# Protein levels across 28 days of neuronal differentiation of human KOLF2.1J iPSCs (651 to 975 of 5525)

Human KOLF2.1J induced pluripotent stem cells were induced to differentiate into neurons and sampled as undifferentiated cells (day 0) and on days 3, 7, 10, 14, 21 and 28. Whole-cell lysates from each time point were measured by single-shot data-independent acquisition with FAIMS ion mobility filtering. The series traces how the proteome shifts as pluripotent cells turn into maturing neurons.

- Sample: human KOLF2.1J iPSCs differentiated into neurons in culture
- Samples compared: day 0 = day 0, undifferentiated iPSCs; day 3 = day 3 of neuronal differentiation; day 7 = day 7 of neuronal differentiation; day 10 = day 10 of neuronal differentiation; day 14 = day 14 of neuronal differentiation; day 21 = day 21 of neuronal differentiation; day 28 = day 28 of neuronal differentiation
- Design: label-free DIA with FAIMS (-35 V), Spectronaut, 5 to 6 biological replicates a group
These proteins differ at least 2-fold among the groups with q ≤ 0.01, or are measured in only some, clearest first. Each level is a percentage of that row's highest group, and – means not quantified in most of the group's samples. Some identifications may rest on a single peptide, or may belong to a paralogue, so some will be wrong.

gene	accession	day 0	day 3	day 7	day 10	day 14	day 21	day 28
IDH2	P48735	16	64	85	87	84	87	100
ZNF593	O00488	100	50	30	18	10	7	6
RTN4RL2	Q86UN3	12	18	74	91	100	98	56
FUCA1	P04066	12	17	20	37	66	93	100
MYO6	A0A0A0MRM8	23	60	100	87	63	41	27
SMC2	O95347	92	100	31	23	18	21	18
EXOSC10	Q01780	91	100	60	38	31	26	23
PRKCB	P05771	17	13	17	31	43	67	100
IMPA1	P29218	23	36	56	84	100	99	95
TBC1D4	O60343	100	63	18	25	35	43	41
DLG3	Q92796	23	23	55	90	100	93	93
ELMOD2	Q8IZ81	16	51	100	90	94	79	66
EML1	O00423	15	43	35	62	88	100	99
PIK3CD	O00329	27	12	35	48	49	76	100
DDX50	Q9BQ39	100	79	33	21	19	19	18
TMT1A	Q9H8H3	100	20	15	9	7	6	9
FYN	P06241	15	26	73	76	76	82	100
PCM1	A0A5H1ZRS1	100	52	18	18	14	18	29
RAB35	Q15286	23	27	58	74	94	90	100
ADCY8	P40145	–	–	<1	–	9	51	100
ARAP1	Q96P48	100	29	8	4	8	2	–
ALPL	P05186	100	39	12	8	8	9	3
CREBBP	Q92793	92	100	41	33	26	23	21
ADD1	E7ENY0	23	31	62	76	86	91	100
MYEF2	Q9P2K5	23	39	100	91	88	81	73
ORC3	Q9UBD5	100	82	45	33	29	23	19
CAT	P04040	18	20	25	31	51	91	100
DCXR	Q7Z4W1	18	85	78	100	98	98	97
IGFBPL1	Q8WX77	8	86	100	97	56	41	45
SGIP1	Q9BQI5	13	9	14	28	46	66	100
ERC1	Q8IUD2	22	16	20	40	61	87	100
DCTN5	Q9BTE1	16	29	76	96	100	97	100
RGS12	O14924	12	24	81	78	100	97	89
VCAN	P13611	100	22	24	17	18	12	12
ALDH1A1	P00352	6	–	35	37	71	90	100
DST	Q03001	18	42	100	98	86	86	75
ACYP1	P07311	18	48	42	86	100	88	99
RBM27	Q9P2N5	100	70	41	26	19	16	17
GPHN	Q9NQX3	18	23	27	57	85	92	100
NID1	P14543	64	100	3	3	9	3	4
GATAD2A	Q86YP4	100	83	48	36	26	21	15
NAV3	Q8IVL0	43	7	58	45	81	100	95
NRBP2	Q9NSY0	–	19	60	86	98	100	99
CHN1	P15882	20	34	73	92	99	100	87
HIP1R	O75146	6	4	10	34	66	85	100
CENPU	Q71F23	100	86	60	17	16	18	10
TJP1	G5E9E7	100	82	70	52	36	26	20
SDCBP	O00560	24	41	100	90	85	81	80
PARN	O95453	100	93	30	20	17	14	21
FBXL16	Q8N461	5	20	52	97	94	100	76
RAC3	P60763	14	17	23	37	56	77	100
LMNA	P02545	100	35	27	17	16	18	31
ADSS2	P30520	100	46	22	30	37	50	65
SRGAP3	O43295	6	11	63	88	83	100	92
SPOUT1	Q5T280	100	72	34	20	13	11	7
RNF170	Q96K19	21	31	95	96	100	90	73
HEATR1	Q9H583	100	68	38	23	22	23	19
FAM171A1	Q5VUB5	13	100	59	66	79	99	99
ITGA6	P23229	100	13	3	3	4	4	6
TPPP	O94811	14	7	29	43	46	60	100
TLNRD1	Q9H1K6	–	100	–	–	2	3	2
DDX20	Q9UHI6	100	60	32	24	20	23	20
FGFBP3	Q8TAT2	95	40	15	12	18	43	100
NME4	O00746	100	66	29	20	16	14	11
ANOS1	P23352	100	5	11	15	26	35	31
TM7SF2	O76062	18	20	89	92	100	96	89
ATP1A3	P13637	14	13	31	35	71	84	100
EXOSC2	Q13868	98	100	54	47	38	29	24
TUBB1	Q9H4B7	12	19	52	71	71	100	98
GNB1	P62873	17	29	66	66	78	91	100
SPRY2	O43597	16	20	32	60	88	100	97
LANCL1	O43813	18	48	59	68	77	81	100
ACO1	P21399	100	78	19	15	18	21	20
CYRIA	Q9H0Q0	18	40	90	100	88	85	93
ARRB1	P49407	–	7	12	32	59	100	93
ALK	Q9UM73	16	8	42	50	73	80	100
PHC2	Q8IXK0	–	100	90	50	43	35	25
GNL3L	Q9NVN8	100	59	53	37	29	27	20
NAGK	Q9UJ70	19	42	44	71	87	92	100
ZNF281	Q9Y2X9	100	49	26	21	18	13	11
SCAF11	Q99590	87	100	32	21	11	9	11
STAT3	P40763	100	35	10	12	12	18	21
BRSK2	Q8IWQ3	16	52	67	88	93	100	99
SLC25A24	Q6NUK1	20	33	100	98	93	82	72
MSI1	O43347	18	100	99	57	43	39	32
SPINT2	O43291	100	8	8	23	57	50	81
NAV2	Q8IVL1	47	12	73	100	77	51	41
GALNT7	Q86SF2	100	32	15	8	8	10	11
SKI	P12755	21	100	25	13	7	7	12
IRF2BPL	Q9H1B7	100	20	13	26	27	34	39
RFC3	P40938	90	100	39	28	23	26	22
ELAC2	Q9BQ52	100	75	47	40	30	25	22
LANCL2	Q9NS86	25	26	35	51	67	88	100
ASS1	P00966	8	100	26	23	17	10	10
CYLD	Q9NQC7	13	13	39	62	84	100	100
RPA2	P15927	91	100	14	16	15	12	10
CORO1C	Q9ULV4	12	19	43	57	75	100	72
RTN3	O95197	12	9	59	75	72	94	100
RBM34	P42696	100	76	53	28	20	18	16
ASF1B	Q9NVP2	76	100	6	–	3	–	–
DDX47	Q9H0S4	100	76	29	21	15	18	16
LRCH1	Q9Y2L9	14	63	100	93	96	84	72
DDX10	Q13206	99	100	45	23	17	19	17
IQSEC1	Q6DN90	23	42	69	66	68	84	100
NOPCHAP1	Q8N5I9	100	55	11	11	11	12	13
QKI	Q96PU8	100	65	9	6	5	10	20
CRABP2	P29373	28	13	23	82	100	76	51
KLHL42	Q9P2K6	16	50	59	91	97	100	91
NCDN	Q9UBB6	28	18	42	71	92	100	75
GALNT16	Q8N428	10	62	100	68	56	54	43
PNP	P00491	100	52	32	29	21	20	24
DMAC2L	Q99766	–	2	5	7	100	76	48
CEP131	Q9UPN4	100	42	9	13	10	6	9
SEMA3C	Q99985	–	14	89	69	87	99	100
RPA1	P27694	94	100	39	27	23	20	19
GBA2	Q9HCG7	18	29	88	75	82	100	95
GNB2	P62879	20	38	63	57	63	82	100
KIF2A	O00139	26	25	40	57	70	84	100
CPNE7	Q9UBL6	–	–	–	9	36	47	100
RAP1GDS1	P52306	14	35	56	79	85	90	100
CDCA2	Q69YH5	100	36	23	12	7	8	15
DENND2B	P78524	16	100	34	25	17	15	11
ATP6V1A	P38606	20	21	38	54	72	85	100
MDC1	Q14676	74	100	36	28	22	20	17
VWA5A	O00534	100	44	17	29	39	55	71
GRM7	Q14831	3	5	68	6	29	76	100
GNL3	Q9BVP2	100	80	42	27	22	22	20
CDH4	P55283	14	8	18	36	62	79	100
SLC22A17	Q8WUG5	10	8	36	36	42	56	100
EHD1	Q9H4M9	34	22	44	72	83	90	100
ESF1	Q9H501	100	78	29	12	6	11	–
MECP2	P51608	19	40	100	98	93	93	96
PLK1	P53350	100	34	3	6	3	3	–
SLC27A4	Q6P1M0	23	36	90	85	89	99	100
ADAM22	Q9P0K1	12	41	51	54	70	86	100
TCF12	Q99081	37	100	44	17	9	11	11
CBX8	Q9HC52	8	31	100	93	74	67	53
TBL3	Q12788	100	88	51	30	28	27	22
SEMA4G	Q9NTN9	10	13	49	62	86	100	97
DCTN1	Q14203	25	44	87	100	91	95	86
CHEK2	O96017	100	46	22	12	7	–	–
YTHDC2	Q9H6S0	100	63	29	27	20	18	12
CCDC14	Q49A88	4	43	48	100	–	91	83
GMPS	P49915	81	100	38	27	21	19	20
AURKB	Q96GD4	100	64	9	7	7	6	–
GPC4	O75487	100	28	50	21	20	20	13
SYT3	Q9BQG1	6	–	–	24	41	81	100
SOS1	Q07889	19	43	56	70	78	95	100
ROBO1	Q9Y6N7	21	53	45	49	63	100	95
SCUBE1	Q8IWY4	9	8	30	29	49	91	100
NOL7	Q9UMY1	100	42	41	31	17	8	–
CEBPZ	Q03701	100	84	35	17	20	23	15
BAZ2B	Q9UIF8	16	63	100	69	56	64	35
BCCIP	Q9P287	79	100	19	12	9	8	17
KLC2	Q9H0B6	16	31	71	100	92	75	75
CAMK2G	Q13555	8	12	16	28	50	55	100
URB1	O60287	88	100	44	25	21	25	20
LRBA	P50851	100	46	28	25	25	21	20
NOP14	P78316	100	80	36	23	18	17	15
PPP2R1B	P30154	89	100	52	38	23	18	10
CEP170	Q5SW79	18	28	86	100	93	86	79
SLC1A2	P43004	–	9	20	38	50	79	100
NOC3L	Q8WTT2	100	78	67	37	26	26	15
TGFBRAP1	Q8WUH2	19	30	44	75	89	96	100
PWP2	Q15269	100	93	44	22	21	27	16
GOT1	P17174	23	27	28	41	49	69	100
ARL8A	Q96BM9	11	20	44	70	100	99	100
CHAT	P28329	–	–	5	15	33	55	100
GPM6B	B7Z613	13	41	100	82	85	76	50
ATF7IP	Q6VMQ6	100	54	42	30	21	17	18
HAUS5	O94927	97	100	46	32	21	21	16
SHF	H0YLD8	13	87	90	100	71	59	43
MB21D2	Q8IYB1	34	21	50	83	100	86	91
NOL6	Q9H6R4	100	79	50	32	30	30	22
PASK	Q96RG2	100	55	10	5	5	6	30
NUP50	Q9UKX7	100	82	55	36	25	23	21
STX7	O15400	17	18	61	76	78	93	100
PRR36	Q9H6K5	55	11	37	58	74	85	100
LRFN3	Q9BTN0	7	42	91	66	90	97	100
GRWD1	Q9BQ67	100	70	35	26	23	26	29
FARP1	Q9Y4F1	24	43	49	48	65	84	100
TTC7B	Q86TV6	17	82	100	67	63	74	79
GRIA4	P48058	9	–	33	47	74	100	83
MTUS2	Q5JR59	–	8	–	25	44	77	100
HMGB2	P26583	39	100	65	46	29	15	22
CDC42BPB	Q9Y5S2	23	34	72	84	92	99	100
GSK3A	P49840	25	29	40	60	82	87	100
PRKACB	P22694	15	15	17	34	57	93	100
PCNA	P12004	100	78	11	18	16	21	23
SDK2	Q58EX2	8	85	31	30	44	72	100
ALDH1L2	Q3SY69	6	13	39	66	81	72	100
DCAF13	Q9NV06	100	55	38	20	18	19	11
ARHGEF17	Q96PE2	10	52	50	79	99	100	81
PAFAH1B1	P43034	25	29	59	79	79	95	100
PHF3	Q92576	100	92	47	30	23	18	16
UTP14A	Q9BVJ6	100	62	32	19	16	12	12
AGPAT1	Q99943	7	14	55	69	100	74	55
TMLHE	Q9NVH6	17	43	100	93	76	67	46
DDX51	Q8N8A6	100	94	51	32	28	27	21
TUBAL3	A6NHL2	1	5	17	100	93	96	45
RFC4	P35249	100	80	28	23	24	19	16
URB2	Q14146	100	94	49	28	25	27	19
CHMP6	Q96FZ7	20	19	41	43	49	68	100
PITPNC1	Q9UKF7	20	9	22	30	47	76	100
TES	Q9UGI8	41	17	14	42	84	94	100
SERINC3	Q13530	21	14	61	69	92	100	91
CBX2	Q14781	100	87	47	22	15	16	12
NYAP1	Q6ZVC0	–	7	60	90	78	98	100
DDX55	Q8NHQ9	89	100	57	26	18	14	14
GSK3B	P49841	15	22	51	75	91	100	89
MATCAP1	Q68EN5	–	7	45	86	77	100	93
B4DLN1	B4DLN1	14	58	100	67	57	48	35
PHF2	O75151	13	48	59	56	100	94	93
MTFR1L	Q9H019	15	24	67	66	72	89	100
CYP2S1	Q96SQ9	100	19	5	3	3	3	–
DNMT3B	Q9UBC3	100	12	4	3	2	2	2
STXBP5	Q5T5C0	10	–	28	42	70	88	100
SOD2	P04179	12	16	25	55	66	77	100
ADGRB3	O60242	–	–	14	27	60	99	100
BYSL	Q13895	100	73	32	21	19	16	24
TDRD7	Q8NHU6	91	100	41	37	28	25	23
AP2A2	O94973	23	38	55	72	82	90	100
FMN2	Q9NZ56	19	23	86	100	96	99	95
NIFK	Q9BYG3	100	79	37	25	22	18	12
HDAC6	Q9UBN7	17	36	70	91	100	91	83
RGPD8/RGPD5	O14715	100	89	69	40	36	29	26
ZNF483	Q8TF39	100	10	11	7	6	7	8
NECAB2	Q7Z6G3	–	25	60	66	82	81	100
ATP1B2	P14415	6	18	38	44	54	100	93
AAAS	Q9NRG9	100	82	39	27	25	26	18
PCDH1	Q08174	100	5	10	21	36	46	53
DDX54	Q8TDD1	100	68	40	25	19	21	20
HAUS6	Q7Z4H7	100	94	30	18	12	12	–
TUBA1A	Q71U36	9	12	48	92	100	100	64
RABGGTA	Q92696	26	39	54	74	80	92	100
AMN1	Q8IY45	–	4	34	40	48	58	100
RRP12	Q5JTH9	100	67	41	24	19	23	18
PAFAH1B3	Q15102	6	9	22	51	94	68	100
TSR3	Q9UJK0	100	16	6	4	4	–	–
SEPTIN4	O43236	10	18	15	17	40	84	100
ARHGEF10L	Q9HCE6	23	51	90	95	100	94	80
RPL17	P18621	100	66	50	18	14	19	17
NID2	Q14112	64	100	4	4	4	4	5
XRN2	Q9H0D6	100	79	42	34	30	28	22
MDK	P21741	31	100	35	38	30	15	14
PPP1R9A	Q9ULJ8	34	10	39	45	58	72	100
PALM	O75781	–	20	59	81	87	100	94
PFKP	Q01813	100	58	33	24	23	37	71
ADCY6	O43306	13	28	33	58	83	100	89
CBFB	Q13951	22	40	54	94	100	86	85
KIF2C	Q99661	100	45	2	–	3	–	–
ACO2	Q99798	29	39	63	76	85	91	100
DRG1	Q9Y295	100	87	48	34	28	27	27
PSAT1	Q9Y617	100	46	31	36	34	24	32
SEMA4C	Q9C0C4	28	27	71	87	99	100	75
GAREM1	Q9H706	16	22	35	48	67	100	97
LMCD1	Q9NZU5	100	40	12	8	11	13	13
PELI2	Q9HAT8	15	41	82	100	97	78	61
AHCTF1	Q8WYP5	83	100	71	43	36	33	25
AASS	Q9UDR5	100	41	40	31	21	19	13
PLXNB1	O43157	51	23	81	82	95	100	97
ANKRD17	O75179	100	60	51	45	35	29	23
EIF4G1	Q04637	100	54	33	33	26	23	24
SCML2	Q9UQR0	33	100	66	45	35	29	22
FADS1	O60427	100	73	44	27	21	22	23
GNPNAT1	Q96EK6	100	80	27	21	16	16	16
GNAS	P63092	26	58	93	81	94	94	100
CPSF3	Q9UKF6	100	88	36	26	20	20	14
EIPR1	Q53HC9	27	48	63	87	88	100	99
TUBA1C	A0A1W2PQM2	100	65	25	21	19	15	13
DYNC1H1	Q14204	24	41	96	100	92	93	95
P4HA2	O15460	28	100	17	8	12	13	7
SERAC1	Q96JX3	9	28	100	70	74	63	35
KIF26A	Q9ULI4	16	15	59	99	100	75	66
CDS2	O95674	16	22	77	79	93	88	100
ACADM	P11310	26	70	100	93	86	78	74
ADGRL1	O94910	34	25	17	29	57	100	89
VGF	O15240	17	18	35	100	85	60	79
INPP4A	Q96PE3	23	29	44	58	74	83	100
DNAJC5	Q9H3Z4	14	17	41	51	66	80	100
KLHL22	Q53GT1	22	56	30	50	67	97	100
PLCB1	Q9NQ66	9	9	31	56	64	75	100
EXOSC7	Q15024	96	100	54	40	35	25	27
FAT3	Q8TDW7	15	23	71	86	100	80	44
SPRY4	Q9C004	29	11	39	72	85	100	99
ORC2	Q13416	100	59	31	31	24	20	18
SEMA6D	Q8NFY4	10	24	56	82	94	97	100
FAHD1	Q6P587	18	24	42	80	93	100	100
BEND3	Q5T5X7	100	89	37	20	18	17	15
PARP1	P09874	73	100	66	43	34	31	25
WIZ	M0QXA7	61	100	68	44	35	29	20
LPP	Q93052	100	48	22	19	15	11	11
GSN	P06396	83	100	56	43	32	24	26
FANCD2	Q9BXW9	100	73	13	10	3	8	19
ACTR1A	P61163	24	44	74	99	100	95	88
HSPA14	Q0VDF9	100	72	29	24	24	23	20
FSTL1	Q12841	100	54	35	18	13	8	–
FLNB	O75369	100	94	97	64	44	26	20
CRTAP	O75718	100	97	26	12	7	15	–
MICAL3	Q7RTP6	20	48	57	55	64	90	100
RIOX2	Q8IUF8	96	100	27	15	6	14	6
CPSF2	Q9P2I0	100	85	62	43	38	35	27
PPP1R21	Q6ZMI0	22	23	48	72	85	100	100
ACAT1	P24752	26	29	42	66	75	90	100
TMEM30A	Q9NV96	19	16	43	58	75	96	100
PPIP5K2	O43314	22	25	42	60	73	89	100
PLBD1	Q6P4A8	35	14	10	25	52	81	100
PCLO	Q9Y6V0	10	9	7	27	54	68	100
RAB11FIP2	Q7L804	12	17	27	38	67	80	100
TUBB2B	Q9BVA1	16	22	51	73	87	100	80
TAOK2	Q9UL54	21	31	43	66	77	90	100
DISP2	A7MBM2	–	18	89	72	95	100	97
OSBPL8	Q9BZF1	21	35	100	72	75	72	63
RCL1	Q9Y2P8	100	90	42	25	23	23	16
CYRIB	Q9NUQ9	24	41	44	65	82	80	100
SMC4	Q9NTJ3	81	100	22	13	12	11	8
UBAP2	Q5T6F2	100	46	23	24	19	18	15
OCRL	Q01968	25	40	65	80	90	96	100
DDX31	F8WAJ0	100	81	55	32	27	28	17
BAZ2A	Q9UIF9	64	100	70	37	30	28	20
PITHD1	Q9GZP4	46	29	18	38	65	100	95
PRKAR2A	P13861	17	24	34	47	58	78	100
GGCX	P38435	100	91	36	19	19	21	16
NACC1	Q96RE7	100	47	18	17	16	14	15
PTPN1	P18031	25	36	84	82	92	100	94